Proteome of cultured human cells under mTOR inhibition with or without CK2 or ATR inhibitors (FAM134B set) (1 to 231 of 463)

Cultured human cells were treated with vehicle (DMSO), with the mTOR inhibitor Torin, which induces autophagy including selective ER-phagy, or with Torin combined with the CK2 inhibitor SGC-CK2-1 or the ATR inhibitor VE-822. The work concerns FAM134B (RETREG1), an ER-phagy receptor whose activation involves CK2-dependent phosphorylation and ubiquitination. Whole-cell proteomes were compared across the four conditions.

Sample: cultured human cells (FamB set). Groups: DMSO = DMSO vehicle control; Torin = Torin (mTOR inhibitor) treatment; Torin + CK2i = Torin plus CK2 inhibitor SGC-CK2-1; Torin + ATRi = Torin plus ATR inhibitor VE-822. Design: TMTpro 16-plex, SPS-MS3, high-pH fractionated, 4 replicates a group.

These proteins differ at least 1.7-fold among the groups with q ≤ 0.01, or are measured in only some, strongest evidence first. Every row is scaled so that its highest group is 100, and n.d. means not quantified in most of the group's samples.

* NCOA4 | DMSO = 14, Torin = 12, Torin + CK2i = 10, Torin + ATRi = 100
* LAPTM4A | DMSO = 15, Torin = 14, Torin + CK2i = 12, Torin + ATRi = 100
* SQSTM1 | DMSO = 40, Torin = 23, Torin + CK2i = 13, Torin + ATRi = 100
* TMEM59 | DMSO = 11, Torin = 13, Torin + CK2i = 13, Torin + ATRi = 100
* FTH1 | DMSO = 17, Torin = 21, Torin + CK2i = 20, Torin + ATRi = 100
* MAP1LC3B | DMSO = 33, Torin = 16, Torin + CK2i = 14, Torin + ATRi = 100
* NDFIP1 | DMSO = 14, Torin = 14, Torin + CK2i = 14, Torin + ATRi = 100
* VGF | DMSO = 21, Torin = 28, Torin + CK2i = 18, Torin + ATRi = 100
* CCN3 | DMSO = 34, Torin = 26, Torin + CK2i = 15, Torin + ATRi = 100
* RETREG1 | DMSO = 31, Torin = 22, Torin + CK2i = 15, Torin + ATRi = 100
* TNFSF9 | DMSO = 29, Torin = 27, Torin + CK2i = 17, Torin + ATRi = 100
* FDFT1 | DMSO = 91, Torin = 44, Torin + CK2i = 21, Torin + ATRi = 100
* GPNMB | DMSO = 20, Torin = 28, Torin + CK2i = 26, Torin + ATRi = 100
* CCN2 | DMSO = 20, Torin = 35, Torin + CK2i = 51, Torin + ATRi = 100
* ITM2B | DMSO = 23, Torin = 26, Torin + CK2i = 22, Torin + ATRi = 100
* NBR1 | DMSO = 22, Torin = 26, Torin + CK2i = 21, Torin + ATRi = 100
* TAX1BP1 | DMSO = 40, Torin = 31, Torin + CK2i = 23, Torin + ATRi = 100
* GABARAPL2 | DMSO = 53, Torin = 24, Torin + CK2i = 24, Torin + ATRi = 100
* SSC4D | DMSO = 29, Torin = 33, Torin + CK2i = 21, Torin + ATRi = 100
* ITM2C | DMSO = 24, Torin = 28, Torin + CK2i = 26, Torin + ATRi = 100
* SEC14L1 | DMSO = 96, Torin = 61, Torin + CK2i = 26, Torin + ATRi = 100
* GRN | DMSO = 20, Torin = 32, Torin + CK2i = 32, Torin + ATRi = 100
* SYT11 | DMSO = 25, Torin = 27, Torin + CK2i = 23, Torin + ATRi = 100
* TSPAN3 | DMSO = 22, Torin = 37, Torin + CK2i = 42, Torin + ATRi = 100
* GABARAPL1 | DMSO = 25, Torin = 29, Torin + CK2i = 23, Torin + ATRi = 100
* HMGCR | DMSO = 74, Torin = 30, Torin + CK2i = 25, Torin + ATRi = 100
* GULP1 | DMSO = 25, Torin = 28, Torin + CK2i = 23, Torin + ATRi = 100
* SLC2A3 | DMSO = 29, Torin = 41, Torin + CK2i = 27, Torin + ATRi = 100
* RNF149 | DMSO = 27, Torin = 27, Torin + CK2i = 34, Torin + ATRi = 100
* ZNF114 | DMSO = 26, Torin = 16, Torin + CK2i = 13, Torin + ATRi = 100
* IGFBP7 | DMSO = 25, Torin = 60, Torin + CK2i = 62, Torin + ATRi = 100
* TSPAN10 | DMSO = 33, Torin = 33, Torin + CK2i = 26, Torin + ATRi = 100
* PDCD4 | DMSO = 32, Torin = 84, Torin + CK2i = 100, Torin + ATRi = 75
* AEN | DMSO = 100, Torin = 41, Torin + CK2i = 19, Torin + ATRi = 34
* CDKN1A | DMSO = 56, Torin = 66, Torin + CK2i = 20, Torin + ATRi = 100
* MFGE8 | DMSO = 28, Torin = 33, Torin + CK2i = 35, Torin + ATRi = 100
* APLP2 | DMSO = 35, Torin = 33, Torin + CK2i = 32, Torin + ATRi = 100
* SDCBP | DMSO = 31, Torin = 29, Torin + CK2i = 34, Torin + ATRi = 100
* LRP10 | DMSO = 31, Torin = 29, Torin + CK2i = 34, Torin + ATRi = 100
* IFNGR1 | DMSO = 24, Torin = 20, Torin + CK2i = 19, Torin + ATRi = 100
* TNFRSF10B | DMSO = 22, Torin = 28, Torin + CK2i = 29, Torin + ATRi = 100
* HMOX1 | DMSO = 47, Torin = 34, Torin + CK2i = 26, Torin + ATRi = 100
* TPP1 | DMSO = 31, Torin = 45, Torin + CK2i = 41, Torin + ATRi = 100
* RIMKLB | DMSO = 32, Torin = 38, Torin + CK2i = 100, Torin + ATRi = 39
* CCPG1 | DMSO = 38, Torin = 26, Torin + CK2i = 37, Torin + ATRi = 100
* FTL | DMSO = 33, Torin = 33, Torin + CK2i = 35, Torin + ATRi = 100
* APP | DMSO = 33, Torin = 33, Torin + CK2i = 35, Torin + ATRi = 100
* ITGB3 | DMSO = 24, Torin = 63, Torin + CK2i = 100, Torin + ATRi = 48
* CRIM1 | DMSO = 32, Torin = 43, Torin + CK2i = 33, Torin + ATRi = 100
* GINM1 | DMSO = 37, Torin = 30, Torin + CK2i = 30, Torin + ATRi = 100
* HBP1 | DMSO = 33, Torin = 63, Torin + CK2i = 68, Torin + ATRi = 100
* RRM2 | DMSO = 100, Torin = 79, Torin + CK2i = 71, Torin + ATRi = 31
* NID1 | DMSO = 48, Torin = 47, Torin + CK2i = 31, Torin + ATRi = 100
* BNIP3L | DMSO = 20, Torin = 76, Torin + CK2i = 73, Torin + ATRi = 100
* CPA4 | DMSO = 100, Torin = 83, Torin + CK2i = 65, Torin + ATRi = 34
* CALCOCO1 | DMSO = 43, Torin = 42, Torin + CK2i = 34, Torin + ATRi = 100
* CLEC2B | DMSO = 37, Torin = 39, Torin + CK2i = 32, Torin + ATRi = 100
* NDFIP2 | DMSO = 29, Torin = 28, Torin + CK2i = 30, Torin + ATRi = 100
* CCNB1 | DMSO = 100, Torin = 53, Torin + CK2i = 36, Torin + ATRi = 49
* PDE5A | DMSO = 32, Torin = 60, Torin + CK2i = 50, Torin + ATRi = 100
* IL7R | DMSO = 36, Torin = 38, Torin + CK2i = 35, Torin + ATRi = 100
* PLK1 | DMSO = 100, Torin = 53, Torin + CK2i = 38, Torin + ATRi = 56
* UGCG | DMSO = 50, Torin = 41, Torin + CK2i = 29, Torin + ATRi = 100
* LRRN1 | DMSO = 33, Torin = 64, Torin + CK2i = 49, Torin + ATRi = 100
* LTBP2 | DMSO = 31, Torin = 64, Torin + CK2i = 100, Torin + ATRi = 44
* AMIGO2 | DMSO = 39, Torin = 74, Torin + CK2i = 100, Torin + ATRi = 89
* CALCOCO2 | DMSO = 74, Torin = 46, Torin + CK2i = 37, Torin + ATRi = 100
* IFIT2 | DMSO = 27, Torin = 52, Torin + CK2i = 42, Torin + ATRi = 100
* DNAJC15 | DMSO = 100, Torin = 45, Torin + CK2i = 40, Torin + ATRi = 28
* CD63 | DMSO = 42, Torin = 46, Torin + CK2i = 39, Torin + ATRi = 100
* SQLE | DMSO = 65, Torin = 38, Torin + CK2i = 37, Torin + ATRi = 100
* GPRC5C | DMSO = 48, Torin = 52, Torin + CK2i = 36, Torin + ATRi = 100
* ITGB8 | DMSO = 53, Torin = 63, Torin + CK2i = 30, Torin + ATRi = 100
* PSAP | DMSO = 30, Torin = 41, Torin + CK2i = 32, Torin + ATRi = 100
* GYG1 | DMSO = 100, Torin = 75, Torin + CK2i = 60, Torin + ATRi = 39
* CDC20 | DMSO = 100, Torin = 57, Torin + CK2i = 39, Torin + ATRi = 47
* MSMO1 | DMSO = 88, Torin = 47, Torin + CK2i = 31, Torin + ATRi = 100
* MAST4 | DMSO = 28, Torin = 53, Torin + CK2i = 100, Torin + ATRi = 68
* SCD | DMSO = 100, Torin = 56, Torin + CK2i = 29, Torin + ATRi = 87
* SERINC1 | DMSO = 40, Torin = 43, Torin + CK2i = 43, Torin + ATRi = 100
* SLC38A2 | DMSO = 41, Torin = 41, Torin + CK2i = 41, Torin + ATRi = 100
* FAR1 | DMSO = 100, Torin = 69, Torin + CK2i = 39, Torin + ATRi = 81
* SEMA7A | DMSO = 79, Torin = 70, Torin + CK2i = 100, Torin + ATRi = 36
* UHRF1 | DMSO = 76, Torin = 67, Torin + CK2i = 100, Torin + ATRi = 40
* EDIL3 | DMSO = 38, Torin = 62, Torin + CK2i = 38, Torin + ATRi = 100
* CGAS | DMSO = 100, Torin = 57, Torin + CK2i = 39, Torin + ATRi = 61
* ANKRD52 | DMSO = 100, Torin = 59, Torin + CK2i = 45, Torin + ATRi = 46
* TMEM45A | DMSO = 28, Torin = 41, Torin + CK2i = 42, Torin + ATRi = 100
* SLC6A15 | DMSO = 31, Torin = 43, Torin + CK2i = 52, Torin + ATRi = 100
* UBE2S | DMSO = 100, Torin = 43, Torin + CK2i = 42, Torin + ATRi = 42
* CENPE | DMSO = 100, Torin = 56, Torin + CK2i = 44, Torin + ATRi = 53
* FADS2 | DMSO = 100, Torin = 52, Torin + CK2i = 33, Torin + ATRi = 70
* ADAMTS12 | DMSO = 100, Torin = 60, Torin + CK2i = 71, Torin + ATRi = 40
* MAF | DMSO = 26, Torin = 33, Torin + CK2i = 39, Torin + ATRi = 100
* SPG21 | DMSO = 47, Torin = 44, Torin + CK2i = 51, Torin + ATRi = 100
* CD320 | DMSO = 97, Torin = 76, Torin + CK2i = 44, Torin + ATRi = 100
* TYMS | DMSO = 100, Torin = 70, Torin + CK2i = 73, Torin + ATRi = 40
* PSRC1 | DMSO = 100, Torin = 65, Torin + CK2i = 51, Torin + ATRi = 41
* LAMA5 | DMSO = 100, Torin = 83, Torin + CK2i = 44, Torin + ATRi = 89
* PBXIP1 | DMSO = 46, Torin = 57, Torin + CK2i = 42, Torin + ATRi = 100
* BRWD1 | DMSO = 100, Torin = 83, Torin + CK2i = 30, Torin + ATRi = 82
* AURKA | DMSO = 100, Torin = 54, Torin + CK2i = 43, Torin + ATRi = 55
* BHLHE40 | DMSO = 42, Torin = 53, Torin + CK2i = 100, Torin + ATRi = 94
* CTSB | DMSO = 42, Torin = 60, Torin + CK2i = 57, Torin + ATRi = 100
* PCLAF | DMSO = 100, Torin = 76, Torin + CK2i = 80, Torin + ATRi = 40
* TM7SF3 | DMSO = 42, Torin = 55, Torin + CK2i = 56, Torin + ATRi = 100
* CYHR1 | DMSO = 45, Torin = 70, Torin + CK2i = 73, Torin + ATRi = 100
* RAB27B | DMSO = 40, Torin = 44, Torin + CK2i = 43, Torin + ATRi = 100
* ORAI2 | DMSO = 41, Torin = 40, Torin + CK2i = 36, Torin + ATRi = 100
* TNFRSF1A | DMSO = 48, Torin = 42, Torin + CK2i = 40, Torin + ATRi = 100
* ARL6IP1 | DMSO = 100, Torin = 39, Torin + CK2i = 54, Torin + ATRi = 79
* NPC2 | DMSO = 41, Torin = 60, Torin + CK2i = 50, Torin + ATRi = 100
* IL10RB | DMSO = 52, Torin = 44, Torin + CK2i = 34, Torin + ATRi = 100
* LMTK2 | DMSO = 55, Torin = 46, Torin + CK2i = 100, Torin + ATRi = 55
* DNAJA1 | DMSO = 100, Torin = 63, Torin + CK2i = 55, Torin + ATRi = 48
* REPS2 | DMSO = 32, Torin = 84, Torin + CK2i = 83, Torin + ATRi = 100
* HELLS | DMSO = 100, Torin = 73, Torin + CK2i = 83, Torin + ATRi = 48
* CCNE1 | DMSO = 85, Torin = 80, Torin + CK2i = 100, Torin + ATRi = 36
* ANTXR1 | DMSO = 42, Torin = 58, Torin + CK2i = 53, Torin + ATRi = 100
* COL4A1 | DMSO = 40, Torin = 64, Torin + CK2i = 100, Torin + ATRi = 47
* LTBR | DMSO = 51, Torin = 44, Torin + CK2i = 36, Torin + ATRi = 100
* AJUBA | DMSO = 100, Torin = 64, Torin + CK2i = 42, Torin + ATRi = 83
* PTGES | DMSO = 75, Torin = 53, Torin + CK2i = 38, Torin + ATRi = 100
* TGFBI | DMSO = 55, Torin = 62, Torin + CK2i = 100, Torin + ATRi = 42
* SMTN | DMSO = 100, Torin = 55, Torin + CK2i = 52, Torin + ATRi = 51
* SERINC3 | DMSO = 42, Torin = 44, Torin + CK2i = 44, Torin + ATRi = 100
* VAMP1 | DMSO = 100, Torin = 66, Torin + CK2i = 45, Torin + ATRi = 35
* NBEA | DMSO = 44, Torin = 100, Torin + CK2i = 16, Torin + ATRi = 19
* ATAD2 | DMSO = 75, Torin = 69, Torin + CK2i = 100, Torin + ATRi = 49
* CCNF | DMSO = 100, Torin = 60, Torin + CK2i = 42, Torin + ATRi = 48
* FSTL1 | DMSO = 100, Torin = 60, Torin + CK2i = 45, Torin + ATRi = 47
* KIF16B | DMSO = 39, Torin = 50, Torin + CK2i = 67, Torin + ATRi = 100
* SLC20A1 | DMSO = 53, Torin = 47, Torin + CK2i = 58, Torin + ATRi = 100
* CDC123 | DMSO = 88, Torin = 73, Torin + CK2i = 100, Torin + ATRi = 48
* GNPTG | DMSO = 46, Torin = 62, Torin + CK2i = 72, Torin + ATRi = 100
* ZFP14 | DMSO = 92, Torin = 100, Torin + CK2i = 36, Torin + ATRi = 55
* KPNA2 | DMSO = 100, Torin = 69, Torin + CK2i = 56, Torin + ATRi = 60
* NOTCH1 | DMSO = 72, Torin = 56, Torin + CK2i = 40, Torin + ATRi = 100
* ACVR2A | DMSO = 48, Torin = 41, Torin + CK2i = 45, Torin + ATRi = 100
* BEX1 | DMSO = 35, Torin = 44, Torin + CK2i = 56, Torin + ATRi = 100
* DYSF | DMSO = 47, Torin = 65, Torin + CK2i = 79, Torin + ATRi = 100
* EEA1 | DMSO = 47, Torin = 52, Torin + CK2i = 50, Torin + ATRi = 100
* RFPL4AL1 | DMSO = 83, Torin = 76, Torin + CK2i = 100, Torin + ATRi = 48
* FAM111B | DMSO = 76, Torin = 67, Torin + CK2i = 100, Torin + ATRi = 48
* LPIN1 | DMSO = 76, Torin = 49, Torin + CK2i = 100, Torin + ATRi = 58
* SLCO2A1 | DMSO = 49, Torin = 100, Torin + CK2i = 98, Torin + ATRi = 73
* SERPINE2 | DMSO = 42, Torin = 50, Torin + CK2i = 64, Torin + ATRi = 100
* DNA2 | DMSO = 100, Torin = 81, Torin + CK2i = 69, Torin + ATRi = 48
* SLC43A1 | DMSO = 35, Torin = 56, Torin + CK2i = 62, Torin + ATRi = 100
* ZFYVE1 | DMSO = 54, Torin = 57, Torin + CK2i = 60, Torin + ATRi = 100
* MYBL2 | DMSO = 95, Torin = 78, Torin + CK2i = 100, Torin + ATRi = 52
* ECE1 | DMSO = 100, Torin = 88, Torin + CK2i = 80, Torin + ATRi = 50
* RIC8B | DMSO = 100, Torin = 79, Torin + CK2i = 39, Torin + ATRi = 41
* STOM | DMSO = 54, Torin = 58, Torin + CK2i = 51, Torin + ATRi = 100
* CDCA2 | DMSO = 100, Torin = 66, Torin + CK2i = 60, Torin + ATRi = 55
* ALDH3B1 | DMSO = 56, Torin = 76, Torin + CK2i = 53, Torin + ATRi = 100
* CGN | DMSO = 100, Torin = 81, Torin + CK2i = 50, Torin + ATRi = 79
* SLC4A2 | DMSO = 53, Torin = 48, Torin + CK2i = 45, Torin + ATRi = 100
* TUFT1 | DMSO = 100, Torin = 88, Torin + CK2i = 73, Torin + ATRi = 49
* TTYH2 | DMSO = 68, Torin = 61, Torin + CK2i = 44, Torin + ATRi = 100
* CACNA1H | DMSO = 33, Torin = 35, Torin + CK2i = 66, Torin + ATRi = 100
* ANLN | DMSO = 100, Torin = 62, Torin + CK2i = 54, Torin + ATRi = 48
* DTL | DMSO = 100, Torin = 81, Torin + CK2i = 85, Torin + ATRi = 49
* IL13RA1 | DMSO = 51, Torin = 50, Torin + CK2i = 42, Torin + ATRi = 100
* SCEL | DMSO = 31, Torin = 55, Torin + CK2i = 30, Torin + ATRi = 100
* CTSV | DMSO = 49, Torin = 46, Torin + CK2i = 46, Torin + ATRi = 100
* ZBED6 | DMSO = 46, Torin = 57, Torin + CK2i = 100, Torin + ATRi = 54
* VOPP1 | DMSO = 58, Torin = 48, Torin + CK2i = 45, Torin + ATRi = 100
* NRGN | DMSO = 29, Torin = 52, Torin + CK2i = 100, Torin + ATRi = 77
* PIP4P1 | DMSO = 48, Torin = 53, Torin + CK2i = 50, Torin + ATRi = 100
* HMGCS1 | DMSO = 100, Torin = 59, Torin + CK2i = 49, Torin + ATRi = 56
* NEO1 | DMSO = 50, Torin = 67, Torin + CK2i = 66, Torin + ATRi = 100
* SNAPC1 | DMSO = 61, Torin = 62, Torin + CK2i = 48, Torin + ATRi = 100
* LARP4 | DMSO = 100, Torin = 70, Torin + CK2i = 57, Torin + ATRi = 58
* IL6ST | DMSO = 53, Torin = 45, Torin + CK2i = 47, Torin + ATRi = 100
* HEXA | DMSO = 51, Torin = 67, Torin + CK2i = 60, Torin + ATRi = 100
* BUB1 | DMSO = 100, Torin = 63, Torin + CK2i = 54, Torin + ATRi = 52
* TIMP1 | DMSO = 50, Torin = 73, Torin + CK2i = 90, Torin + ATRi = 100
* LRR1 | DMSO = 100, Torin = 60, Torin + CK2i = 64, Torin + ATRi = 46
* ASF1B | DMSO = 83, Torin = 93, Torin + CK2i = 100, Torin + ATRi = 42
* EGR1 | DMSO = 45, Torin = 60, Torin + CK2i = 100, Torin + ATRi = 79
* RHOB | DMSO = 50, Torin = 64, Torin + CK2i = 92, Torin + ATRi = 100
* CTSD | DMSO = 51, Torin = 65, Torin + CK2i = 59, Torin + ATRi = 100
* IFI30 | DMSO = 34, Torin = 32, Torin + CK2i = 33, Torin + ATRi = 100
* OPTN | DMSO = 49, Torin = 57, Torin + CK2i = 56, Torin + ATRi = 100
* TONSL | DMSO = 70, Torin = 65, Torin + CK2i = 100, Torin + ATRi = 49
* PNMA2 | DMSO = 73, Torin = 85, Torin + CK2i = 100, Torin + ATRi = 52
* HAPLN1 | DMSO = 91, Torin = 100, Torin + CK2i = 42, Torin + ATRi = 68
* TK1 | DMSO = 100, Torin = 83, Torin + CK2i = 69, Torin + ATRi = 46
* MCM10 | DMSO = 93, Torin = 87, Torin + CK2i = 100, Torin + ATRi = 52
* LRATD2 | DMSO = 48, Torin = 86, Torin + CK2i = 100, Torin + ATRi = 81
* ENC1 | DMSO = 77, Torin = 100, Torin + CK2i = 38, Torin + ATRi = 80
* HMGCL | DMSO = 51, Torin = 79, Torin + CK2i = 64, Torin + ATRi = 100
* TEX264 | DMSO = 98, Torin = 53, Torin + CK2i = 59, Torin + ATRi = 100
* RFWD3 | DMSO = 100, Torin = 79, Torin + CK2i = 93, Torin + ATRi = 52
* ATF3 | DMSO = 48, Torin = 56, Torin + CK2i = 100, Torin + ATRi = 80
* STARD4 | DMSO = 100, Torin = 56, Torin + CK2i = 48, Torin + ATRi = 61
* CEBPB | DMSO = 50, Torin = 44, Torin + CK2i = 48, Torin + ATRi = 100
* NPC1 | DMSO = 54, Torin = 62, Torin + CK2i = 61, Torin + ATRi = 100
* DHCR24 | DMSO = 81, Torin = 48, Torin + CK2i = 49, Torin + ATRi = 100
* MAFG | DMSO = 50, Torin = 58, Torin + CK2i = 65, Torin + ATRi = 100
* DNAJB14 | DMSO = 100, Torin = 67, Torin + CK2i = 53, Torin + ATRi = 84
* HSPG2 | DMSO = 100, Torin = 90, Torin + CK2i = 52, Torin + ATRi = 76
* LPIN2 | DMSO = 58, Torin = 53, Torin + CK2i = 100, Torin + ATRi = 76
* ENPP5 | DMSO = 50, Torin = 75, Torin + CK2i = 78, Torin + ATRi = 100
* GABARAP | DMSO = 35, Torin = 23, Torin + CK2i = 25, Torin + ATRi = 100
* PRELID1 | DMSO = 100, Torin = 66, Torin + CK2i = 50, Torin + ATRi = 48
* HECTD1 | DMSO = 100, Torin = 59, Torin + CK2i = 65, Torin + ATRi = 54
* PLA2G4C | DMSO = 55, Torin = 60, Torin + CK2i = 46, Torin + ATRi = 100
* UAP1L1 | DMSO = 58, Torin = 56, Torin + CK2i = 53, Torin + ATRi = 100
* CDC6 | DMSO = 100, Torin = 57, Torin + CK2i = 67, Torin + ATRi = 47
* TMEM242 | DMSO = 100, Torin = 64, Torin + CK2i = 64, Torin + ATRi = 46
* BACC1 | DMSO = 43, Torin = 59, Torin + CK2i = 100, Torin + ATRi = 52
* IGF2R | DMSO = 63, Torin = 60, Torin + CK2i = 56, Torin + ATRi = 100
* CLSTN3 | DMSO = 37, Torin = 44, Torin + CK2i = 29, Torin + ATRi = 100
* SPIRE1 | DMSO = 31, Torin = 63, Torin + CK2i = 80, Torin + ATRi = 100
* BRWD3 | DMSO = 100, Torin = 92, Torin + CK2i = 51, Torin + ATRi = 97
* IPPK | DMSO = 100, Torin = 56, Torin + CK2i = 47, Torin + ATRi = 45
* IL32 | DMSO = 100, Torin = 79, Torin + CK2i = 54, Torin + ATRi = 89
* HECA | DMSO = 47, Torin = 73, Torin + CK2i = 100, Torin + ATRi = 90
* FRY | DMSO = 46, Torin = 60, Torin + CK2i = 73, Torin + ATRi = 100
* TNS1 | DMSO = 100, Torin = 67, Torin + CK2i = 69, Torin + ATRi = 55
* SLC2A12 | DMSO = 50, Torin = 98, Torin + CK2i = 86, Torin + ATRi = 100
* RPS6KA4 | DMSO = 100, Torin = 75, Torin + CK2i = 60, Torin + ATRi = 52
* KLHL5 | DMSO = 55, Torin = 72, Torin + CK2i = 61, Torin + ATRi = 100
* ITGA2 | DMSO = 54, Torin = 83, Torin + CK2i = 100, Torin + ATRi = 89
* PKMYT1 | DMSO = 100, Torin = 67, Torin + CK2i = 53, Torin + ATRi = 68
* TCAF1 | DMSO = 100, Torin = 66, Torin + CK2i = 63, Torin + ATRi = 55
* RRAGC | DMSO = 58, Torin = 58, Torin + CK2i = 58, Torin + ATRi = 100
* TFAP4 | DMSO = 60, Torin = 77, Torin + CK2i = 100, Torin + ATRi = 55
* MFAP3 | DMSO = 41, Torin = 48, Torin + CK2i = 44, Torin + ATRi = 100

Selective autophagy receptors, including the ER-phagy receptor RETREG1 (FAM134B), SQSTM1, NBR1, TAX1BP1 and the ferritinophagy receptor NCOA4, together with ferritin heavy chain and LC3B, accumulate most strongly when the ATR inhibitor is combined with Torin, pointing to impaired autophagic degradation. Cholesterol synthesis enzymes (HMGCR, FDFT1, MSMO1, HMGCS1) drop under Torin relative to vehicle, as expected from reduced mTORC1-driven SREBP activity. The cell line is not named.